**Cecal content metabolites in 12-week-old germ-free, OMM12-colonized and SPF mice**

Cecal contents were collected from 12-week-old mice that were germ-free, colonized with the twelve-strain defined Oligo-Mouse-Microbiota (OMM12), or carrying a complex specific-pathogen-free (SPF) microbiota. Colonized mice acquired their microbes by co-housing with colonized animals, and all groups ate the same autoclaved chow. Small polar metabolites were measured by HILIC LC-MS in negative ion mode. The cecum is the main site of bacterial fermentation in the mouse, so it shows strong direct effects of gut microbes.

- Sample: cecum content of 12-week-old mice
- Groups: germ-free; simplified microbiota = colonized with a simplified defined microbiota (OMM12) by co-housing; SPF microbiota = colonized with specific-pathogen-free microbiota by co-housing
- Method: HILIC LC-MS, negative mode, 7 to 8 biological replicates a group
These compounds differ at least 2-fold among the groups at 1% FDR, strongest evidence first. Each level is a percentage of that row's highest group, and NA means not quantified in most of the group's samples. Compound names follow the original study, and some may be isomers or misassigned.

- 3-(2-Hydroxyphenyl)propanoic acid | germ-free = <1, simplified microbiota = <1, SPF microbiota = 100
- Allantoin | germ-free = 61, simplified microbiota = 100, SPF microbiota = <1
- Raffinose | germ-free = 100, simplified microbiota = 1, SPF microbiota = 2
- N-Acetylglutamic acid | germ-free = 2, simplified microbiota = 99, SPF microbiota = 100
- Fucose | germ-free = 1, simplified microbiota = 100, SPF microbiota = 9
- Stachyose | germ-free = 100, simplified microbiota = 2, SPF microbiota = 2
- Nicotinic acid | germ-free = <1, simplified microbiota = 100, SPF microbiota = 68
- Succinic acid | germ-free = <1, simplified microbiota = 42, SPF microbiota = 100
- Sorbitol | germ-free = 100, simplified microbiota = 45, SPF microbiota = 2
- Shikimic acid | germ-free = 100, simplified microbiota = 6, SPF microbiota = 4
- Maleic acid | germ-free = 3, simplified microbiota = 64, SPF microbiota = 100
- Threonine | germ-free = 100, simplified microbiota = 9, SPF microbiota = 2
- Arabitol | germ-free = 100, simplified microbiota = 46, SPF microbiota = 2
- Histidine | germ-free = 100, simplified microbiota = 13, SPF microbiota = 3
- 6-Hydroxynicotinic acid | germ-free = 8, simplified microbiota = 100, SPF microbiota = 32
- Pyroglutamic acid | germ-free = 7, simplified microbiota = 100, SPF microbiota = 9
- 4-Hydroxybenzoic acid | germ-free = 4, simplified microbiota = 71, SPF microbiota = 100
- Alanine | germ-free = 17, simplified microbiota = 100, SPF microbiota = 5
- Creatine | germ-free = 17, simplified microbiota = 100, SPF microbiota = 4
- Adenine | germ-free = 2, simplified microbiota = 73, SPF microbiota = 100
- Glutamine | germ-free = 100, simplified microbiota = 13, SPF microbiota = 6
- Serine | germ-free = 100, simplified microbiota = 10, SPF microbiota = 5
- Asparagine | germ-free = 100, simplified microbiota = 7, SPF microbiota = 2
- Glucuronic acid | germ-free = 100, simplified microbiota = 12, SPF microbiota = 11
- 4-Hydroxyproline | germ-free = 59, simplified microbiota = 100, SPF microbiota = 8
- Ketoleucine | germ-free = 5, simplified microbiota = 100, SPF microbiota = 37
- Pantothenic acid | germ-free = 6, simplified microbiota = 64, SPF microbiota = 100
- Trehalose | germ-free = 100, simplified microbiota = 13, SPF microbiota = 20
- Glutaric acid | germ-free = 9, simplified microbiota = 35, SPF microbiota = 100
- N-Formylmethionine | germ-free = 10, simplified microbiota = 62, SPF microbiota = 100
- Hypoxanthine | germ-free = 9, simplified microbiota = 77, SPF microbiota = 100
- Pimelic acid | germ-free = 10, simplified microbiota = 100, SPF microbiota = 66
- N-Acetylphenylalanine | germ-free = 10, simplified microbiota = 82, SPF microbiota = 100
- Glucosamine 6-phosphate | germ-free = 100, simplified microbiota = 30, SPF microbiota = 13
- Arginine | germ-free = 100, simplified microbiota = 22, SPF microbiota = 9
- N-Acetylalanine | germ-free = 100, simplified microbiota = 24, SPF microbiota = 15
- N-Acetylaspartic acid | germ-free = 7, simplified microbiota = 100, SPF microbiota = 98
- Sabinic acid | germ-free = 9, simplified microbiota = 41, SPF microbiota = 100
- N-Acetylleucine | germ-free = 9, simplified microbiota = 100, SPF microbiota = 69
- Taurine | germ-free = 5, simplified microbiota = 100, SPF microbiota = 9
- Uracil | germ-free = 9, simplified microbiota = 91, SPF microbiota = 100
- Citrulline | germ-free = 13, simplified microbiota = 45, SPF microbiota = 100
- Ophthalmic acid | germ-free = 100, simplified microbiota = 24, SPF microbiota = 15
- Urocanic acid | germ-free = 13, simplified microbiota = 23, SPF microbiota = 100
- Leucine | germ-free = 100, simplified microbiota = 73, SPF microbiota = 10
- Ornithine | germ-free = 100, simplified microbiota = 26, SPF microbiota = 14
- Methyl beta-D-galactoside | germ-free = 100, simplified microbiota = 39, SPF microbiota = 19
- Biotin | germ-free = 12, simplified microbiota = 100, SPF microbiota = 97
- N-Acetyltryptophan | germ-free = 86, simplified microbiota = 100, SPF microbiota = 19
- Uric acid | germ-free = 100, simplified microbiota = 15, SPF microbiota = 21
- Tryptophan | germ-free = 58, simplified microbiota = 100, SPF microbiota = 11
- 10-Hydroxydecanoic acid | germ-free = 18, simplified microbiota = 43, SPF microbiota = 100
- Cortisol | germ-free = 20, simplified microbiota = 53, SPF microbiota = 100
- 2,4-Dihydroxyacetophenone | germ-free = 19, simplified microbiota = 53, SPF microbiota = 100
- 2-Oxoglutaric acid | germ-free = 10, simplified microbiota = 100, SPF microbiota = 68
- Docosahexaenoic acid | germ-free = 61, simplified microbiota = 10, SPF microbiota = 100
- Guanosine | germ-free = 100, simplified microbiota = 17, SPF microbiota = 24
- 5-Hydroxylysine | germ-free = 21, simplified microbiota = 100, SPF microbiota = 63
- Lysine | germ-free = 100, simplified microbiota = 29, SPF microbiota = 21
- Methionine | germ-free = 50, simplified microbiota = 100, SPF microbiota = 21
- Glutamic acid | germ-free = 37, simplified microbiota = 100, SPF microbiota = 29
- 3-Dehydroshikimic acid | germ-free = 35, simplified microbiota = 100, SPF microbiota = 92
- Adipic acid | germ-free = 23, simplified microbiota = 100, SPF microbiota = 84
- Deoxycytidine | germ-free = 50, simplified microbiota = 29, SPF microbiota = 100
- TMP | germ-free = 17, simplified microbiota = 21, SPF microbiota = 100
- O-Phosphoserine | germ-free = 25, simplified microbiota = 100, SPF microbiota = 33
- Tyrosine | germ-free = 100, simplified microbiota = 49, SPF microbiota = 21
- 4-Acetamidobutanoic acid | germ-free = 27, simplified microbiota = 100, SPF microbiota = 56
- Riboflavin | germ-free = 26, simplified microbiota = 73, SPF microbiota = 100
- Adenosine | germ-free = 83, simplified microbiota = 32, SPF microbiota = 100
- N-Acetylmethionine | germ-free = 32, simplified microbiota = 100, SPF microbiota = 36
- Corticosterone | germ-free = 100, simplified microbiota = 66, SPF microbiota = 21
- N-Acetylglucosamine | germ-free = 42, simplified microbiota = 39, SPF microbiota = 100
- Suberic acid | germ-free = 43, simplified microbiota = 100, SPF microbiota = 96
- Deoxyuridine | germ-free = 97, simplified microbiota = 32, SPF microbiota = 100
- Gulonic acid gamma-lactone | germ-free = 41, simplified microbiota = 75, SPF microbiota = 100
- N-Acetylglucosaminylamine | germ-free = 100, simplified microbiota = 77, SPF microbiota = 33
- Cytidine | germ-free = 100, simplified microbiota = 62, SPF microbiota = 39
- Guanine | germ-free = 44, simplified microbiota = 47, SPF microbiota = 100
- Uridine | germ-free = 100, simplified microbiota = 59, SPF microbiota = 45
- Itaconic acid | germ-free = 100, simplified microbiota = 52, SPF microbiota = 39
- Glucose | germ-free = 89, simplified microbiota = 43, SPF microbiota = 100
- Xanthosine | germ-free = 100, simplified microbiota = 43, SPF microbiota = 87
- Indoleacetic acid | germ-free = 88, simplified microbiota = 44, SPF microbiota = 100

The plant oligosaccharides raffinose and stachyose from the chow peak in germ-free cecum and fall to a few percent of that level in both colonized groups, as expected when bacteria ferment them. Several free amino acids also peak in germ-free contents, including threonine, serine, asparagine, glutamine and histidine, consistent with bacterial consumption of amino acids. 3-(2-Hydroxyphenyl)propanoic acid was not detected outside the SPF group, and succinic acid rises from germ-free to OMM12 to SPF.